High-speed supernatant and pellet fractions of unstressed and heat-stressed baker's yeast lysates (1 to 167 of 1005)

Saccharomyces cerevisiae cells expressing Myc-tagged Tpk3, one of the three catalytic subunit isoforms of protein kinase A, were either left unstressed or heat-stressed at 39 °C. Lysates were cross-linked with formaldehyde to preserve weak interactions and cleared of debris. High-speed sedimentation then split them into a soluble supernatant and a pellet that holds large complexes, granules and aggregates. Under stress Tpk3 accumulates in cytoplasmic granules, which is why the pellet was of interest.

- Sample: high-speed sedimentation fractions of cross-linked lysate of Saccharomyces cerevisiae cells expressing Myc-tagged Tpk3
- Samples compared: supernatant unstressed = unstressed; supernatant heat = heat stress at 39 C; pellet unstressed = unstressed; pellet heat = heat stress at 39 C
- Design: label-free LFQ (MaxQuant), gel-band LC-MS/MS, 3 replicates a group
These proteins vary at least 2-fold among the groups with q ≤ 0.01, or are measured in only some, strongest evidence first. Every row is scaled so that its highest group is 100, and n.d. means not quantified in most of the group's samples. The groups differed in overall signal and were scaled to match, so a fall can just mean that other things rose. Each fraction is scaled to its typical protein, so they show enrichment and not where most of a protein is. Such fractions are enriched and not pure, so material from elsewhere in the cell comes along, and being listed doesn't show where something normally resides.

| gene | accession | protein name | supernatant unstressed | supernatant heat | pellet unstressed | pellet heat |
| --- | --- | --- | --- | --- | --- | --- |
| ALD3 | P54114 | Aldehyde dehydrogenase [NAD(P)+] 2 | <1 | 19 | n.d. | 100 |
| NTH1 | P32356 | Cytosolic neutral trehalase | 7 | 12 | <1 | 100 |
| UTP10 | P42945 | U3 small nucleolar RNA-associated protein 10 | <1 | 2 | 100 | 42 |
| HSP26 | P15992 | Heat shock protein 26 | n.d. | 5 | <1 | 100 |
| GLN4 | P13188 | Glutamine--tRNA ligase | 100 | 90 | 1 | 1 |
| AHP1 | P38013 | Peroxiredoxin AHP1 | 77 | 100 | n.d. | <1 |
| PGI1 | P12709 | Glucose-6-phosphate isomerase | 97 | 100 | 1 | 17 |
| STI1 | P15705 | Heat shock protein STI1 | 38 | 100 | <1 | 6 |
| NAN1 | Q02931 | NET1-associated nuclear protein 1 | 1 | 2 | 100 | 48 |
| TPI1 | P00942 | Triosephosphate isomerase | 94 | 100 | <1 | 3 |
| PGM2 | P37012 | Phosphoglucomutase 2 | 11 | 100 | <1 | 58 |
| RNR4 | P49723 | Ribonucleoside-diphosphate reductase small chain 2 | 100 | 95 | 1 | 2 |
| APE2 | P32454 | Aminopeptidase 2, mitochondrial | 100 | 100 | 1 | 10 |
| SES1 | P07284 | Serine--tRNA ligase, cytoplasmic | 100 | 84 | 1 | 8 |
| ALD4 | P46367 | Potassium-activated aldehyde dehydrogenase, mitochondrial | 22 | 65 | 1 | 100 |
| NOP58 | Q12499 | Nucleolar protein 58 | 2 | 3 | 100 | 35 |
| FRS1 | P15624 | Phenylalanine--tRNA ligase beta subunit | 100 | 91 | 2 | 3 |
| HSP82 | P02829 | ATP-dependent molecular chaperone HSP82 | 16 | 100 | <1 | 13 |
| URB2 | P47108 | Nucleolar pre-ribosomal-associated protein 2 | 11 | <1 | 100 | 81 |
| GPP1 | P41277 | Glycerol-1-phosphate phosphohydrolase 1 | 100 | 92 | 1 | 6 |
| TKL2 | P33315 | Transketolase 2 | 11 | 5 | 2 | 100 |
| KRE33 | P53914 | RNA cytidine acetyltransferase | 3 | 3 | 100 | 46 |
| MET6 | P05694 | 5-methyltetrahydropteroyltriglutamate--homocysteine methyltransferase | 100 | 81 | 3 | 15 |
| TPS2 | P31688 | Trehalose-phosphatase | 57 | 100 | 3 | 91 |
| ENO1 | P00924 | Enolase 1 | 38 | 53 | 3 | 100 |
| UTP22 | P53254 | U3 small nucleolar RNA-associated protein 22 | 3 | 4 | 100 | 45 |
| YDR341C | Q05506 | Arginine--tRNA ligase, cytoplasmic | 100 | 90 | 2 | 5 |
| HIS4 | P00815 | Histidine biosynthesis trifunctional protein | 100 | 89 | 2 | 32 |
| ASN2 | P49090 | Asparagine synthetase [glutamine-hydrolyzing] 2 | 100 | 85 | 2 | 22 |
| UBA1 | P22515 | Ubiquitin-activating enzyme E1 1 | 89 | 100 | 3 | 2 |
| PDI1 | P17967 | Protein disulfide-isomerase | 80 | 100 | 3 | 2 |
| NOP12 | Q08208 | Nucleolar protein 12 | 2 | 4 | 100 | 37 |
| URB1 | P34241 | Nucleolar pre-ribosomal-associated protein 1 | <1 | 2 | 100 | 45 |
| RTN2 | Q12443 | Reticulon-like protein 2 | <1 | 100 | n.d. | 14 |
| NOP56 | Q12460 | Nucleolar protein 56 | 3 | 5 | 100 | 76 |
| UTP9 | P38882 | U3 small nucleolar RNA-associated protein 9 | 3 | 4 | 100 | 42 |
| CPA2 | P03965 | Carbamoyl phosphate synthase arginine-specific large chain | 100 | 87 | 3 | 31 |
| PGK1 | P00560 | Phosphoglycerate kinase | 89 | 100 | 7 | 3 |
| RRP8 | P38961 | 25S rRNA (adenine(645)-N(1))-methyltransferase | 1 | 2 | 100 | 40 |
| SAM2 | P19358 | S-adenosylmethionine synthase 2 | 100 | 92 | 1 | 8 |
| LPD1 | P09624 | Dihydrolipoyl dehydrogenase, mitochondrial | 100 | 97 | 3 | 29 |
| VAS1 | P07806 | Valine--tRNA ligase, mitochondrial | 100 | 89 | 4 | 10 |
| HOM2 | P13663 | Aspartate-semialdehyde dehydrogenase | 100 | 95 | 2 | 16 |
| GLY1 | P37303 | Low specificity L-threonine aldolase | 100 | 82 | 2 | 32 |
| UTP4 | Q06679 | U3 small nucleolar RNA-associated protein 4 | 3 | 4 | 100 | 43 |
| GSP1 | P32835 | GTP-binding nuclear protein GSP1/CNR1 | 100 | 98 | 4 | 2 |
| PWP2 | P25635 | Periodic tryptophan protein 2 | 1 | <1 | 100 | 55 |
| NOP4 | P37838 | Nucleolar protein 4 | 3 | 3 | 100 | 58 |
| RRP5 | Q05022 | rRNA biogenesis protein RRP5 | 3 | 4 | 100 | 41 |
| GDH1 | P07262 | NADP-specific glutamate dehydrogenase 1 | 100 | 92 | 3 | 31 |
| ERG20 | P08524 | Farnesyl pyrophosphate synthase | 100 | 79 | 7 | 3 |
| DBP3 | P20447 | ATP-dependent RNA helicase DBP3 | 4 | 4 | 100 | 34 |
| HSP104 | P31539 | Heat shock protein 104 | 10 | 100 | 4 | 40 |
| ASN1 | P49089 | Asparagine synthetase [glutamine-hydrolyzing] 1 | 100 | 89 | 3 | 10 |
| HSP78 | P33416 | Heat shock protein 78, mitochondrial | 12 | 100 | 2 | 71 |
| HSP60 | P19882 | Heat shock protein 60, mitochondrial | 64 | 100 | 3 | 35 |
| GPM1 | P00950 | Phosphoglycerate mutase 1 | 100 | 95 | 2 | 43 |
| IPP1 | P00817 | Inorganic pyrophosphatase | 100 | 96 | n.d. | 2 |
| IDP1 | P21954 | Isocitrate dehydrogenase [NADP], mitochondrial | 100 | 75 | 2 | 45 |
| PRP43 | P53131 | Pre-mRNA-splicing factor ATP-dependent RNA helicase PRP43 | 3 | 3 | 100 | 54 |
| UTP8 | P53276 | U3 small nucleolar RNA-associated protein 8 | 5 | 1 | 100 | 41 |
| CTT1 | P06115 | Catalase T | 3 | 18 | n.d. | 100 |
| PMA1/PMA2 | P05030 | Plasma membrane ATPase 1 | 7 | 5 | 100 | 83 |
| UTP13 | Q05946 | U3 small nucleolar RNA-associated protein 13 | 3 | 3 | 100 | 42 |
| ARC1 | P46672 | tRNA-aminoacylation cofactor ARC1 | 100 | 90 | 3 | 2 |
| ADO1 | P47143 | Adenosine kinase | 100 | 77 | 4 | 4 |
| PDR5 | P33302 | Pleiotropic ABC efflux transporter of multiple drugs | 6 | 5 | 100 | 64 |
| NOP9 | P47077 | Nucleolar protein 9 | n.d. | 3 | 100 | 37 |
| YJR096W | P47137 | Uncharacterized oxidoreductase YJR096W | 3 | 16 | n.d. | 100 |
| RPL35B/RPL35A | P0CX85 | Large ribosomal subunit protein uL29B | 100 | 98 | 3 | 4 |
| DBP9 | Q06218 | ATP-dependent RNA helicase DBP9 | 6 | 7 | 100 | 40 |
| CPR6 | P53691 | Peptidyl-prolyl cis-trans isomerase CPR6 | 28 | 100 | 2 | 5 |
| HSP42 | Q12329 | Heat shock protein 42 | 2 | 7 | n.d. | 100 |
| YNL247W | P53852 | Cysteine--tRNA ligase | 100 | 95 | n.d. | 3 |
| EDE1 | P34216 | EH domain-containing and endocytosis protein 1 | 77 | 100 | 9 | 3 |
| FRS2 | P15625 | Phenylalanine--tRNA ligase alpha subunit | 100 | 76 | 3 | 13 |
| ILV5 | P06168 | Ketol-acid reductoisomerase, mitochondrial | 100 | 80 | 6 | 10 |
| FBA1 | P14540 | Fructose-bisphosphate aldolase | 100 | 97 | 4 | 19 |
| UGP1 | P32861 | UTP--glucose-1-phosphate uridylyltransferase | 57 | 88 | 6 | 100 |
| GRS1 | P38088 | Glycine--tRNA ligase 1, mitochondrial | 100 | 78 | 3 | 23 |
| CYS4 | P32582 | Cystathionine beta-synthase | 100 | 93 | 2 | 10 |
| HXT7/HXT6 | P39004 | High-affinity hexose transporter HXT7 | 6 | 10 | 69 | 100 |
| HXK1 | P04806 | Hexokinase-1 | 41 | 100 | 3 | 18 |
| MES1 | P00958 | Methionine--tRNA ligase, cytoplasmic | 100 | 85 | 7 | 5 |
| AAT2 | P23542 | Aspartate aminotransferase, cytoplasmic | 100 | 90 | 3 | 40 |
| ILS1 | P09436 | Isoleucine--tRNA ligase, cytoplasmic | 100 | 82 | 8 | 7 |
| TKL1 | P23254 | Transketolase 1 | 100 | 84 | 4 | 10 |
| ACO1 | P19414 | Aconitate hydratase, mitochondrial | 100 | 89 | 4 | 16 |
| GUS1 | P46655 | Glutamate--tRNA ligase, cytoplasmic | 100 | 90 | 12 | 6 |
| LYS2 | P07702 | L-2-aminoadipate reductase | 100 | 80 | 4 | 2 |
| NOC2 | P39744 | Nucleolar complex protein 2 | 5 | 7 | 100 | 45 |
| NSR1 | P27476 | Nuclear localization sequence-binding protein | 7 | 7 | 100 | 63 |
| TAL1 | P15019 | Transaldolase | 94 | 100 | 2 | 9 |
| YNL134C | P53912 | Uncharacterized protein YNL134C | 78 | 100 | n.d. | 6 |
| HXK2 | P04807 | Hexokinase-2 | 100 | 88 | 2 | 6 |
| RPA190 | P10964 | DNA-directed RNA polymerase I subunit RPA190 | 6 | 7 | 100 | 32 |
| BRX1 | Q08235 | Ribosome biogenesis protein BRX1 | 6 | 8 | 100 | 50 |
| ALA1 | P40825 | Alanine--tRNA ligase, mitochondrial | 100 | 76 | 5 | 9 |
| MET17 | P06106 | Homocysteine/cysteine synthase | 100 | 87 | 3 | 67 |
| ALD6 | P54115 | Magnesium-activated aldehyde dehydrogenase, cytosolic | 100 | 84 | 7 | 71 |
| HIS7 | P33734 | Imidazole glycerol phosphate synthase hisHF | 100 | 71 | n.d. | 4 |
| NUP192 | P47054 | Nucleoporin NUP192 | 7 | 8 | 100 | 58 |
| TSA1 | P34760 | Peroxiredoxin TSA1 | 84 | 100 | 5 | 14 |
| RPS27B/RPS27A | P38711 | Small ribosomal subunit protein eS27B | 100 | 87 | 11 | 7 |
| GLK1 | P17709 | Glucokinase-1 | 44 | 99 | 3 | 100 |
| RPN3 | P40016 | 26S proteasome regulatory subunit RPN3 | 86 | 100 | 10 | 4 |
| TDH3 | P00359 | Glyceraldehyde-3-phosphate dehydrogenase 3 | 100 | 97 | 10 | 7 |
| ARG1 | P22768 | Argininosuccinate synthase | 100 | 92 | 3 | 20 |
| ERG6 | P25087 | Sterol 24-C-methyltransferase ERG6 | 100 | 89 | 4 | 17 |
| HXT3 | P32466 | Low-affinity glucose transporter HXT3 | 9 | 8 | 100 | 72 |
| HAS1 | Q03532 | ATP-dependent RNA helicase HAS1 | 7 | 10 | 100 | 44 |
| UTP6 | Q02354 | U3 small nucleolar RNA-associated protein 6 | 3 | 3 | 100 | 85 |
| PUF6 | Q04373 | Pumilio homology domain family member 6 | 8 | 8 | 100 | 50 |
| NUP170 | P38181 | Nucleoporin NUP170 | 6 | 7 | 100 | 49 |
| TRP2 | P00899 | Anthranilate synthase component 1 | 100 | 85 | n.d. | 8 |
| GLO1 | P50107 | Glyoxalase I | 5 | 9 | n.d. | 100 |
| POL5 | P39985 | rDNA transcriptional regulator POL5 | 7 | 5 | 100 | 52 |
| ARO1 | P08566 | Pentafunctional AROM polypeptide | 100 | 79 | 8 | 41 |
| MAK11 | P20484 | Protein MAK11 | 10 | 9 | 100 | 69 |
| GLC3 | P32775 | 1,4-alpha-glucan-branching enzyme | 4 | 6 | n.d. | 100 |
| NOP1 | P15646 | rRNA 2'-O-methyltransferase fibrillarin | 8 | 14 | 100 | 70 |
| URA7 | P28274 | CTP synthase 1 | 100 | 89 | 6 | 5 |
| MAE1 | P36013 | NAD-dependent malic enzyme, mitochondrial | 39 | 15 | 5 | 100 |
| LEU1 | P07264 | 3-isopropylmalate dehydratase | 100 | 79 | 5 | 8 |
| FUM1 | P08417 | Fumarate hydratase, mitochondrial | 38 | 31 | 8 | 100 |
| TCB3 | Q03640 | Tricalbin-3 | 8 | 9 | 100 | 45 |
| RPA49 | Q01080 | DNA-directed RNA polymerase I subunit RPA49 | 8 | 11 | 100 | 33 |
| HCA4 | P20448 | ATP-dependent RNA helicase HCA4 | 8 | 3 | 100 | 52 |
| RPN1 | P38764 | 26S proteasome regulatory subunit RPN1 | 87 | 100 | 4 | 17 |
| IMP4 | P53941 | U3 small nucleolar ribonucleoprotein protein IMP4 | 8 | 9 | 100 | 78 |
| HXT1 | P32465 | Low-affinity glucose transporter HXT1 | 10 | 9 | 100 | 85 |
| MAK21 | Q12176 | Ribosome biogenesis protein MAK21 | 4 | 5 | 100 | 56 |
| RPA43 | P46669 | DNA-directed RNA polymerase I subunit RPA43 | 9 | 11 | 100 | 36 |
| DBP8 | P38719 | ATP-dependent RNA helicase DBP8 | 9 | 11 | 100 | 43 |
| RPA135 | P22138 | DNA-directed RNA polymerase I subunit RPA135 | 9 | 10 | 100 | 40 |
| DPS1 | P04802 | Aspartate--tRNA ligase, cytoplasmic | 100 | 93 | 9 | 10 |
| UTP25 | P40498 | U3 small nucleolar RNA-associated protein 25 | 10 | 10 | 100 | 43 |
| CDC60 | P26637 | Leucine--tRNA ligase, cytoplasmic | 100 | 86 | 9 | 9 |
| WTM1 | Q12363 | Transcriptional modulator WTM1 | 69 | 100 | 5 | 27 |
| RRP3 | P38712 | ATP-dependent rRNA helicase RRP3 | 9 | 9 | 100 | 41 |
| ADE6 | P38972 | Phosphoribosylformylglycinamidine synthase | 100 | 79 | 5 | 19 |
| YKL091C | P33324 | CRAL-TRIO domain-containing protein YKL091C | n.d. | 5 | n.d. | 100 |
| KRS1 | P15180 | Lysine--tRNA ligase, cytoplasmic | 100 | 83 | 11 | 12 |
| RRP9 | Q06506 | Ribosomal RNA-processing protein 9 | 6 | 7 | 100 | 43 |
| NCL1 | P38205 | Multisite-specific tRNA:(cytosine-C(5))-methyltransferase | 100 | 81 | 49 | 8 |
| SEC1 | P30619 | Protein transport protein SEC1 | 12 | 10 | 100 | 55 |
| RRP12 | Q12754 | Ribosomal RNA-processing protein 12 | 9 | 9 | 100 | 59 |
| GDB1 | Q06625 | Glycogen debranching enzyme | 7 | 21 | n.d. | 100 |
| SAH1 | P39954 | Adenosylhomocysteinase | 100 | 96 | 10 | 27 |
| NIC96 | P34077 | Nucleoporin NIC96 | 9 | 11 | 100 | 48 |
| ARG3 | P05150 | Ornithine carbamoyltransferase | 100 | 93 | n.d. | 7 |
| ENO2 | P00925 | Enolase 2 | 100 | 96 | 10 | 36 |
| NOP14 | Q99207 | Nucleolar complex protein 14 | 7 | 8 | 100 | 69 |
| RPN2 | P32565 | 26S proteasome regulatory subunit RPN2 | 86 | 100 | 9 | 11 |
| CPR1 | P14832 | Peptidyl-prolyl cis-trans isomerase | 100 | 99 | 3 | 3 |
| SHM1 | P37292 | Serine hydroxymethyltransferase, mitochondrial | 100 | 87 | 8 | 17 |
| TMA19 | P35691 | Translationally-controlled tumor protein homolog | 100 | 91 | n.d. | 2 |
| WRS1 | Q12109 | Tryptophan--tRNA ligase, cytoplasmic | 100 | 72 | n.d. | 4 |
| BAT1 | P38891 | Branched-chain-amino-acid aminotransferase, mitochondrial | 100 | 87 | 7 | 55 |
| NDC1 | P32500 | Nucleoporin NDC1 | 7 | 7 | 100 | 36 |
| DED81 | P38707 | Asparagine--tRNA ligase, cytoplasmic | 100 | 84 | 6 | 5 |
| ARG4 | P04076 | Argininosuccinate lyase | 100 | 99 | n.d. | 6 |
| BMS1 | Q08965 | Ribosome biogenesis protein BMS1 | 6 | 6 | 100 | 63 |
| SSE1 | P32589 | Heat shock protein homolog SSE1 | 75 | 100 | 11 | 95 |
| PIL1 | P53252 | Sphingolipid long chain base-responsive protein PIL1 | 13 | 14 | 94 | 100 |
| ABP1 | P15891 | Actin-binding protein | 84 | 100 | n.d. | 5 |
| CBF5 | P33322 | H/ACA ribonucleoprotein complex subunit CBF5 | 7 | 11 | 100 | 74 |

In unstressed cells the pellet is richest in nucleolar ribosome-biogenesis factors such as UTP10, NOP58, NAN1, KRE33 and UTP22, as expected for large pre-ribosomal particles that sediment. After heat stress the pellet instead peaks for stress-induced proteins, including the small chaperone HSP26, the aldehyde dehydrogenase ALD3 and neutral trehalase NTH1. Glycolytic enzymes such as PGI1 and TPI1, and tRNA ligases, stay mostly in the supernatant, although enolase ENO1 peaks in the heat-stressed pellet. These are crude, cross-linked fractions, so pellet content reflects sedimentation of complexes and aggregates rather than a purified granule.